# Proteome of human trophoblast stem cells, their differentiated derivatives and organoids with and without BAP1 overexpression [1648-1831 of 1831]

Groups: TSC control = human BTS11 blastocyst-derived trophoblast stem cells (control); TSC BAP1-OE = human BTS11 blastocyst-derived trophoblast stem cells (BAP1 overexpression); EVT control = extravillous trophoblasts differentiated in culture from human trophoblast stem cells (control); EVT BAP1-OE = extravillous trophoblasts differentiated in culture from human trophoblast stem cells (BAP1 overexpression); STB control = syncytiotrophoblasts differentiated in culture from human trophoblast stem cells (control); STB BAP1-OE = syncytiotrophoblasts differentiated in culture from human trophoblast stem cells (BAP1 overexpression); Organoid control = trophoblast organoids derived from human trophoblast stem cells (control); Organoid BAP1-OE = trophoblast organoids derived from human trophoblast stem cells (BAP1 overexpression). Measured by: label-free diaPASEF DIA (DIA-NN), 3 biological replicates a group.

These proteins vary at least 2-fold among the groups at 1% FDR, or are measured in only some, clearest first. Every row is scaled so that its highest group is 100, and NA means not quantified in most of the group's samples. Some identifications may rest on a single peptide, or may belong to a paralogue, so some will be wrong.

| symbol | protein | TSC control | TSC BAP1-OE | EVT control | EVT BAP1-OE | STB control | STB BAP1-OE | Organoid control | Organoid BAP1-OE |
| --- | --- | --- | --- | --- | --- | --- | --- | --- | --- |
| GPR108 | Protein GPR108 | 47 | 48 | 100 | 73 | 64 | 64 | 71 | 62 |
| TOE1 | Target of EGR1 protein 1 | 87 | 83 | 56 | 48 | 57 | 51 | 92 | 100 |
| NOB1 | RNA-binding protein NOB1 | 100 | 90 | 61 | 49 | 60 | NA | 61 | 65 |
| ARHGEF16 | Rho guanine nucleotide exchange factor 16 | NA | NA | 100 | 78 | 96 | NA | 43 | 49 |
| SAMD1 | Sterile alpha motif domain-containing protein 1 | 97 | 100 | 46 | NA | NA | NA | NA | NA |
| RAB8B | Ras-related protein Rab-8B | 58 | 48 | 82 | 72 | 98 | 100 | 63 | 77 |
| ARL6IP4 | ADP-ribosylation factor-like protein 6-interacting protein 4 | 80 | 63 | 55 | 45 | 65 | 44 | 90 | 100 |
| TIMM17B | Mitochondrial import inner membrane translocase subunit Tim17-B | 100 | 46 | 81 | 54 | 41 | 43 | 52 | 55 |
| TPM3/TPM2/TPM1/… | Tropomyosin alpha-3 chain | 51 | 49 | 72 | 90 | 55 | 87 | 78 | 100 |
| MPV17L2 | Mpv17-like protein 2 | 100 | 96 | NA | 81 | 89 | 67 | NA | 40 |
| ZBTB8OS | Protein archease | 82 | 100 | 46 | 77 | 60 | 51 | 67 | 57 |
| EHMT1 | Histone-lysine N-methyltransferase EHMT1 | 95 | 100 | 43 | NA | NA | NA | 77 | 71 |
| CHST14 | Carbohydrate sulfotransferase 14 | 92 | 85 | 83 | 100 | NA | 71 | 68 | 43 |
| POGLUT2 | Protein O-glucosyltransferase 2 | 94 | 100 | 83 | 82 | 85 | NA | 40 | NA |
| ITPRID2 | Protein ITPRID2 | 43 | 42 | 49 | 47 | NA | 100 | 67 | 83 |
| GBP1/GBP2 | Guanylate-binding protein 1 | NA | NA | 82 | 64 | NA | NA | 46 | 100 |
| CNN1 | Calponin-1 | 27 | 31 | 58 | 59 | NA | 100 | NA | NA |
| SPPL2A | Signal peptide peptidase-like 2A | 48 | 52 | 60 | 55 | 100 | 92 | 70 | 59 |
| RIPK1 | Receptor-interacting serine/threonine-protein kinase 1 | 47 | NA | 100 | 76 | 68 | 86 | 76 | 96 |
| TSPAN15 | Tetraspanin-15 | 64 | 49 | 77 | 100 | NA | NA | 72 | 65 |
| NISCH | Nischarin | 92 | 100 | 78 | 74 | 77 | NA | 48 | 54 |
| RTL8C | Retrotransposon Gag-like protein 8C | 100 | 72 | NA | 53 | NA | NA | 47 | 49 |
| GNL2 | Nucleolar GTP-binding protein 2 | 100 | 92 | 59 | 43 | 74 | NA | 74 | 79 |
| EHD2 | EH domain-containing protein 2 | 56 | 82 | NA | 46 | NA | 60 | 98 | 100 |
| WNK2 | Serine/threonine-protein kinase WNK2 | NA | NA | 49 | NA | 100 | NA | NA | NA |
| RPS6KA1 | Ribosomal protein S6 kinase alpha-1 | 100 | 91 | 84 | 91 | 49 | 81 | 82 | 82 |
| TMEM30B/TMEM30A | Cell cycle control protein 50B | NA | 64 | 100 | 91 | 95 | 86 | 53 | NA |
| SNRPD3 | Small nuclear ribonucleoprotein Sm D3 | 70 | 50 | 44 | 59 | 69 | 55 | 94 | 100 |
| DDX10 | Probable ATP-dependent RNA helicase DDX10 | 100 | 85 | 41 | 49 | 57 | NA | 74 | 70 |
| DHRS1 | Dehydrogenase/reductase SDR family member 1 | 65 | 74 | 62 | 100 | 57 | 57 | 48 | 55 |
| HNRNPA3 | Heterogeneous nuclear ribonucleoprotein A3 | 91 | 82 | 43 | 45 | 45 | 45 | 100 | 91 |
| STAM | Signal transducing adapter molecule 1 | 70 | 69 | 46 | 57 | 73 | 74 | 96 | 100 |
| ADAMTS20 | A disintegrin and metalloproteinase with thrombospondin motifs 20 | NA | NA | 62 | 45 | 100 | 59 | NA | NA |
| C6orf120 | UPF0669 protein C6orf120 | 46 | NA | 66 | 43 | NA | NA | 96 | 100 |
| MLYCD | Malonyl-CoA decarboxylase, mitochondrial | 91 | 45 | 92 | 100 | 83 | NA | 69 | 72 |
| WDR6 | tRNA (34-2'-O)-methyltransferase regulator WDR6 | 82 | 87 | 74 | 59 | 100 | 70 | 54 | 48 |
| ZFYVE21 | Zinc finger FYVE domain-containing protein 21 | 86 | 100 | 61 | 68 | NA | NA | 56 | 46 |
| NCCRP1 | F-box only protein 50 | NA | NA | 46 | NA | 100 | NA | NA | NA |
| RDH11 | Retinol dehydrogenase 11 | 56 | 49 | 69 | 58 | 100 | 65 | 65 | 68 |
| INTS14 | Integrator complex subunit 14 | 42 | NA | NA | 67 | NA | NA | 90 | 100 |
| PTMS | Parathymosin | 92 | 92 | 60 | 71 | 48 | 84 | 100 | 98 |
| SDF2 | Stromal cell-derived factor 2 | 59 | 49 | 88 | 79 | 80 | 64 | 91 | 100 |
| PIK3CA | Phosphatidylinositol 4,5-bisphosphate 3-kinase catalytic subunit alpha isoform | 48 | NA | 56 | 87 | NA | NA | 92 | 100 |
| SERPINB5 | Serpin B5 | 100 | 46 | NA | 66 | NA | 71 | 89 | 47 |
| SYNPO | Synaptopodin | NA | NA | 59 | 70 | 100 | 91 | 39 | 42 |
| SRSF1 | Serine/arginine-rich splicing factor 1 | 89 | 100 | 48 | 46 | 52 | 45 | 78 | 94 |
| JCAD | Junctional cadherin 5-associated protein | 52 | NA | NA | 44 | NA | NA | 90 | 100 |
| VRK2 | Serine/threonine-protein kinase VRK2 | 79 | 100 | NA | NA | NA | NA | 47 | 69 |
| ALDH1A2/ALDH2 | Retinal dehydrogenase 2 | 78 | 83 | 96 | 100 | NA | 67 | 65 | 49 |
| EYA3 | Protein phosphatase EYA3 | 86 | 100 | 46 | NA | 47 | NA | NA | NA |
| UBR7 | Putative E3 ubiquitin-protein ligase UBR7 | 86 | 100 | NA | 51 | NA | NA | 71 | 61 |
| PPT1 | Palmitoyl-protein thioesterase 1 | 98 | 98 | 56 | 48 | 100 | 68 | 67 | 65 |
| ALDOC | Fructose-bisphosphate aldolase C | 62 | 44 | 83 | 74 | 92 | 54 | 100 | 79 |
| SLC16A3 | Monocarboxylate transporter 4 | 48 | 54 | 76 | 59 | 56 | 76 | 100 | 96 |
| IFI35 | Interferon-induced 35 kDa protein | NA | NA | 54 | 57 | NA | NA | NA | 100 |
| MYL6 | Myosin light polypeptide 6 | 58 | 49 | 80 | 100 | 58 | 88 | 61 | 84 |
| SRSF7 | Serine/arginine-rich splicing factor 7 | 91 | 100 | 53 | 50 | 56 | 45 | 83 | 84 |
| CMBL | Carboxymethylenebutenolidase homolog | 49 | 64 | 76 | 100 | 46 | 52 | 59 | 59 |
| RHOF | Rho-related GTP-binding protein RhoF | 91 | 80 | NA | NA | NA | NA | 52 | 100 |
| BCAT1 | Branched-chain-amino-acid aminotransferase, cytosolic | 81 | 75 | 44 | 70 | 54 | 100 | 93 | 79 |
| ANXA7 | Annexin A7 | 71 | 75 | 81 | 100 | 50 | 83 | 82 | 99 |
| HNRNPU | Heterogeneous nuclear ribonucleoprotein U | 91 | 86 | 56 | 47 | 65 | 58 | 100 | 97 |
| FLNC | Filamin-C | 58 | 70 | 44 | 81 | 59 | 81 | 90 | 100 |
| MYD88 | Myeloid differentiation primary response protein MyD88 | 49 | 55 | 66 | 84 | 57 | 72 | 74 | 100 |
| CUL7/CUL9 | Cullin-7 | NA | NA | NA | 100 | NA | NA | 56 | 48 |
| PDLIM7 | PDZ and LIM domain protein 7 | 51 | 64 | 47 | 74 | 47 | 100 | 64 | 76 |
| ABCB5/ABCB6 | ATP-binding cassette sub-family B member 5 | 91 | 84 | 78 | 66 | 100 | 72 | NA | 47 |
| PKN1 | Serine/threonine-protein kinase N1 | 46 | 72 | 63 | 59 | 49 | 66 | 64 | 100 |
| MIEN1 | Migration and invasion enhancer 1 | 81 | 61 | 75 | 96 | 100 | 85 | 45 | 51 |
| LARP4B | La-related protein 4B | 53 | 57 | 66 | 45 | 100 | 72 | 56 | 50 |
| UXT | Protein UXT | 78 | 75 | 46 | NA | NA | NA | 93 | 100 |
| MNAT1 | CDK-activating kinase assembly factor MAT1 | 46 | 48 | NA | NA | NA | NA | 100 | 55 |
| BCL2L1 | Bcl-2-like protein 1 | 65 | 71 | 50 | 60 | 59 | 69 | 74 | 100 |
| CLCN7 | H(+)/Cl(-) exchange transporter 7 | 64 | 53 | 75 | 56 | 100 | 79 | 52 | 49 |
| PDLIM4 | PDZ and LIM domain protein 4 | 54 | 63 | NA | NA | NA | 60 | 61 | 100 |
| SLC35A1 | CMP-sialic acid transporter | 67 | 62 | 100 | 63 | 80 | 49 | 79 | 80 |
| NRF1 | Nuclear respiratory factor 1 | 100 | 81 | 69 | 65 | 48 | 71 | 87 | 87 |
| ERG28 | Ergosterol biosynthetic protein 28 homolog | 70 | 69 | 100 | 81 | 46 | 50 | 72 | 71 |
| LIPA | Lysosomal acid lipase/cholesteryl ester hydrolase | 98 | 100 | 48 | 58 | 55 | NA | NA | NA |
| CTH | Cystathionine gamma-lyase | 100 | 63 | 63 | 66 | 94 | 79 | 83 | 50 |
| GMNN | Geminin | 88 | 100 | NA | NA | NA | NA | 52 | 48 |
| TIMMDC1 | Complex I assembly factor TIMMDC1, mitochondrial | 61 | 48 | 100 | 67 | 80 | 47 | 60 | 63 |
| MAGED1 | Melanoma-associated antigen D1 | 71 | 72 | 81 | 74 | 96 | 100 | 47 | NA |
| LIMD2/LIMA1 | LIM domain-containing protein 2 | 61 | 69 | 98 | 100 | 48 | 72 | 88 | 77 |
| RNASEH2B | Ribonuclease H2 subunit B | 100 | 84 | NA | NA | NA | NA | 49 | 73 |
| PRXL2A | Peroxiredoxin-like 2A | 76 | 73 | 49 | 60 | 60 | 88 | 100 | 83 |
| LRRFIP2 | Leucine-rich repeat flightless-interacting protein 2 | 60 | 72 | 48 | 63 | 53 | 63 | 82 | 100 |
| SRSF10 | Serine/arginine-rich splicing factor 10 | 100 | 83 | 35 | NA | NA | NA | 78 | 87 |
| LDHD | Probable D-lactate dehydrogenase, mitochondrial | 47 | NA | 86 | 63 | 76 | NA | 100 | 62 |
| POLA2 | DNA polymerase alpha subunit B | 100 | 82 | NA | NA | NA | NA | 51 | 49 |
| FECH | Ferrochelatase, mitochondrial | 89 | 100 | 58 | 76 | NA | 77 | 49 | 63 |
| MORC3 | MORC family CW-type zinc finger protein 3 | 58 | 100 | 49 | NA | NA | 59 | 58 | NA |
| GUSB | Beta-glucuronidase | 49 | NA | 100 | 89 | NA | 52 | 59 | 75 |
| MEST | Mesoderm-specific transcript homolog protein | NA | NA | 55 | 55 | 51 | 100 | 64 | 48 |
| SPG7 | Mitochondrial inner membrane m-AAA protease component paraplegin | 50 | 77 | 100 | 97 | 63 | NA | 80 | 78 |
| CDS2 | Phosphatidate cytidylyltransferase 2 | 64 | 49 | 50 | 57 | 51 | 72 | 81 | 100 |
| HELZ2 | 3'-5' exoribonuclease HELZ2 | 49 | 48 | 81 | 82 | NA | 62 | 58 | 100 |
| NECAP2 | Adaptin ear-binding coat-associated protein 2 | 83 | 81 | 78 | 88 | 49 | 72 | 88 | 100 |
| COX5A | Cytochrome c oxidase subunit 5A, mitochondrial | 70 | 82 | 96 | 100 | 49 | 56 | 71 | 95 |
| GMEB2 | Glucocorticoid modulatory element-binding protein 2 | 53 | 49 | 72 | 54 | 100 | NA | 96 | 82 |
| GTF2H2/GTF2H2C | General transcription factor IIH subunit 2 | 100 | 67 | 48 | NA | NA | NA | 61 | 65 |
| GSTA4 | Glutathione S-transferase A4 | NA | NA | 44 | 47 | 100 | 35 | NA | NA |
| ZFR | Zinc finger RNA-binding protein | 75 | 100 | 49 | 49 | 51 | 52 | 66 | 71 |
| SRSF11 | Serine/arginine-rich splicing factor 11 | 98 | 76 | 57 | 50 | 100 | 82 | 92 | 93 |
| TGFBR2 | TGF-beta receptor type-2 | NA | NA | 50 | 65 | 94 | 100 | NA | NA |
| MYL4 | Myosin light chain 4 | NA | NA | 57 | 100 | NA | 40 | NA | NA |
| SMARCA1 | SWI/SNF-related matrix-associated actin-dependent regulator of chromatin subfamily A member 1 | 67 | 68 | 50 | 57 | NA | NA | 94 | 100 |
| ANGPT4 | Angiopoietin-4 | NA | NA | 73 | 48 | 91 | 100 | NA | NA |
| TNNC2/CALM1/CALM2/… | Troponin C, skeletal muscle | 56 | 86 | 69 | 73 | 100 | NA | 65 | 46 |
| PSMG4 | Proteasome assembly chaperone 4 | 90 | 100 | 76 | 62 | NA | NA | 57 | 64 |
| IFIH1 | Interferon-induced helicase C domain-containing protein 1 | NA | NA | 46 | 54 | NA | NA | NA | 100 |
| CDC42EP1 | Cdc42 effector protein 1 | NA | NA | 52 | 44 | 100 | 89 | 52 | 50 |
| ADAM19 | Disintegrin and metalloproteinase domain-containing protein 19 | NA | NA | 100 | 60 | 72 | 49 | NA | NA |
| POLR2F | DNA-directed RNA polymerases I, II, and III subunit RPABC2 | 82 | 90 | 66 | 54 | NA | NA | 82 | 100 |
| UTP15 | U3 small nucleolar RNA-associated protein 15 homolog | 100 | 90 | 37 | NA | 48 | NA | 90 | 77 |
| PRX | Periaxin | NA | NA | NA | 29 | 45 | 100 | NA | NA |
| MTMR11 | Myotubularin-related protein 11 | NA | 58 | 66 | NA | 100 | NA | NA | NA |
| CKS1B | Cyclin-dependent kinases regulatory subunit 1 | 100 | 81 | NA | NA | NA | NA | 60 | 60 |
| PPP2R5B/PPP2R5E | Serine/threonine-protein phosphatase 2A 56 kDa regulatory subunit beta isoform | 94 | 99 | 94 | 78 | 100 | 92 | NA | 60 |
| ITGA1 | Integrin alpha-1 | NA | NA | 100 | 48 | 74 | 38 | NA | NA |
| C10orf67 | Uncharacterized protein C10orf67, mitochondrial | NA | NA | 100 | NA | NA | NA | 58 | 83 |
| UBE2L6 | Ubiquitin/ISG15-conjugating enzyme E2 L6 | 77 | 79 | 62 | NA | NA | NA | NA | 100 |
| POLR2K | DNA-directed RNA polymerases I, II, and III subunit RPABC4 | 71 | 100 | NA | NA | NA | NA | NA | 44 |
| NRM | Nurim | 75 | 72 | NA | NA | NA | NA | 100 | 98 |
| MAFG/MAFK/MAFF | Transcription factor MafG | NA | NA | 96 | NA | 100 | 64 | 61 | 50 |
| PKHD1L1/CEMIP2 | Fibrocystin-L | 55 | 64 | 82 | 81 | NA | 100 | NA | NA |
| PLSCR1 | Phospholipid scramblase 1 | NA | NA | 74 | 65 | NA | NA | NA | 100 |
| PARP9 | Protein mono-ADP-ribosyltransferase PARP9 | NA | NA | 55 | 59 | NA | NA | NA | 100 |
| OAS2 | 2'-5'-oligoadenylate synthase 2 | NA | NA | 63 | 43 | NA | NA | NA | 100 |
| IVD | Isovaleryl-CoA dehydrogenase, mitochondrial | NA | 100 | NA | NA | NA | 60 | NA | NA |
| PSG9/PSG6/PSG5/… | Pregnancy-specific beta-1-glycoprotein 9 | NA | NA | 100 | 88 | 100 | 52 | 60 | 92 |
| KHK | Ketohexokinase | NA | NA | 74 | 65 | 100 | 62 | NA | NA |
| POLR2L | DNA-directed RNA polymerases I, II, and III subunit RPABC5 | 100 | 97 | 73 | 69 | 78 | 78 | 66 | NA |
| AGPAT2 | 1-acyl-sn-glycerol-3-phosphate acyltransferase beta | NA | NA | NA | 72 | NA | NA | 71 | 100 |
| LSM8 | U6 snRNA-associated Sm-like protein LSm8 | 91 | 100 | 67 | 63 | NA | NA | 55 | 55 |
| ACTA1 | Actin, alpha skeletal muscle | NA | NA | 50 | 57 | NA | 100 | NA | NA |
| ARL5B/ARL5A | ADP-ribosylation factor-like protein 5B | 90 | 100 | 97 | 80 | 89 | 64 | NA | NA |
| CSH1/CSH2/CSHL1 | Chorionic somatomammotropin hormone 1 | NA | NA | 100 | 50 | NA | NA | NA | NA |
| GPT/GPT2 | Alanine aminotransferase 1 | NA | NA | NA | NA | 100 | 60 | NA | NA |
| ERVFRD-1 | Syncytin-2 | NA | NA | 74 | NA | 100 | 87 | 83 | 66 |
| MRPL10 | Large ribosomal subunit protein uL10m | 89 | 100 | 73 | 76 | 80 | 72 | NA | NA |
| COMMD2 | COMM domain-containing protein 2 | 100 | 88 | NA | NA | 66 | NA | NA | 73 |
| TOMM5 | Mitochondrial import receptor subunit TOM5 homolog | 79 | 90 | 70 | 61 | 64 | NA | 100 | 81 |
| PACSIN1/PACSIN2 | Protein kinase C and casein kinase substrate in neurons protein 1 | 86 | 90 | 72 | 83 | 100 | NA | 76 | 63 |
| NOTUM | Palmitoleoyl-protein carboxylesterase NOTUM | NA | NA | 100 | 55 | NA | NA | NA | NA |
| ALPL | Alkaline phosphatase, tissue-nonspecific isozyme | 92 | 100 | 72 | NA | 95 | NA | NA | NA |
| NAT14 | Probable N-acetyltransferase 14 | 88 | 100 | NA | NA | NA | NA | 75 | 71 |
| CAVIN1 | Caveolae-associated protein 1 | 86 | 100 | 65 | 82 | NA | 61 | 98 | 82 |
| SPAG5 | Sperm-associated antigen 5 | 94 | 100 | NA | NA | NA | 83 | 79 | NA |
| UBE2T | Ubiquitin-conjugating enzyme E2 T | 87 | 100 | NA | NA | NA | NA | NA | NA |
| IER5 | Immediate early response gene 5 protein | 72 | 100 | 91 | NA | NA | 86 | 70 | NA |
| FGF2 | Fibroblast growth factor 2 | NA | NA | NA | NA | NA | NA | 100 | 74 |
| DCAF4L2 | DDB1- and CUL4-associated factor 4-like protein 2 | 89 | 100 | NA | NA | NA | NA | NA | NA |
| PHYKPL | 5-phosphohydroxy-L-lysine phospho-lyase | NA | NA | 84 | 76 | NA | NA | 98 | 100 |
| INA | Alpha-internexin | 81 | 100 | NA | NA | NA | NA | NA | NA |
| GH1/GH2/CSH1/… | Somatotropin | NA | NA | 100 | 62 | NA | NA | NA | NA |
| LSM1 | U6 snRNA-associated Sm-like protein LSm1 | 100 | 91 | 97 | NA | NA | NA | NA | 70 |
| LHPP | Phospholysine phosphohistidine inorganic pyrophosphate phosphatase | NA | NA | 91 | 100 | NA | NA | 86 | 81 |
| PEDS1 | Plasmanylethanolamine desaturase 1 | NA | NA | 96 | 70 | 100 | 91 | 76 | 73 |
| TSPO | Translocator protein | 98 | 96 | 100 | 77 | NA | NA | 80 | 71 |
| POLR2I | DNA-directed RNA polymerase II subunit RPB9 | 87 | 96 | NA | NA | NA | NA | 100 | 78 |
| AURKAIP1 | Small ribosomal subunit protein mS38 | 72 | NA | NA | NA | NA | NA | 100 | 92 |
| LYZ | Lysozyme C | NA | 84 | 66 | 100 | 90 | 72 | 62 | 85 |
| AZGP1 | Zinc-alpha-2-glycoprotein | NA | NA | NA | 89 | 69 | 100 | NA | NA |
| ARHGAP28 | Rho GTPase-activating protein 28 | 100 | 90 | NA | NA | NA | NA | NA | NA |
| ACKR2 | Atypical chemokine receptor 2 | NA | NA | 99 | 100 | 78 | 95 | 82 | 77 |
| F13A1 | Coagulation factor XIII A chain | NA | NA | NA | NA | NA | NA | 100 | 77 |
| FBN1/FBN2 | Fibrillin-1 | 91 | 89 | 72 | 100 | NA | 71 | 81 | 70 |
| PIP5K1C/PIP5K1A/PIPSL | Phosphatidylinositol 4-phosphate 5-kinase type-1 gamma | NA | 86 | 98 | 100 | NA | NA | 82 | 79 |
| SYT10 | Synaptotagmin-10 | NA | NA | 83 | 100 | 87 | 76 | 88 | 95 |
| PNRC1 | Proline-rich nuclear receptor coactivator 1 | NA | NA | 100 | NA | NA | 85 | NA | NA |
| TVP23B/TVP23C | Golgi apparatus membrane protein TVP23 homolog B | NA | NA | 95 | 77 | 100 | 83 | NA | NA |
| STXBP6 | Syntaxin-binding protein 6 | 84 | 100 | NA | NA | NA | NA | NA | NA |
| GTF2A2 | Transcription initiation factor IIA subunit 2 | 88 | 100 | NA | NA | NA | NA | NA | NA |
| EFCAB3 | EF-hand calcium-binding domain-containing protein 3 | NA | 97 | 100 | 98 | 99 | 79 | NA | NA |
| MUC15 | Mucin-15 | NA | NA | 100 | 90 | 97 | 87 | 86 | 81 |
| VAMP1/VAMP2/VAMP3 | Vesicle-associated membrane protein 1 | NA | NA | NA | NA | 100 | NA | NA | 86 |
| AMPD1/AMPD3 | AMP deaminase 1 | NA | NA | 100 | NA | 91 | NA | NA | 91 |
| AHNAK2 | Protein AHNAK2 | NA | 95 | NA | NA | NA | NA | NA | 100 |
| PCLAF | PCNA-associated factor | 100 | 97 | NA | NA | NA | NA | NA | NA |
| TCP11L2 | T-complex protein 11-like protein 2 | 97 | 100 | NA | NA | NA | NA | NA | NA |
| KATNAL2 | Katanin p60 ATPase-containing subunit A-like 2 | NA | NA | NA | NA | NA | NA | NA | 100 |
| BUD23 | 18S rRNA (guanine-N(7))-methyltransferase | 100 | NA | NA | NA | NA | NA | NA | NA |
| CCDC71 | Coiled-coil domain-containing protein 71 | NA | NA | NA | NA | NA | NA | NA | 100 |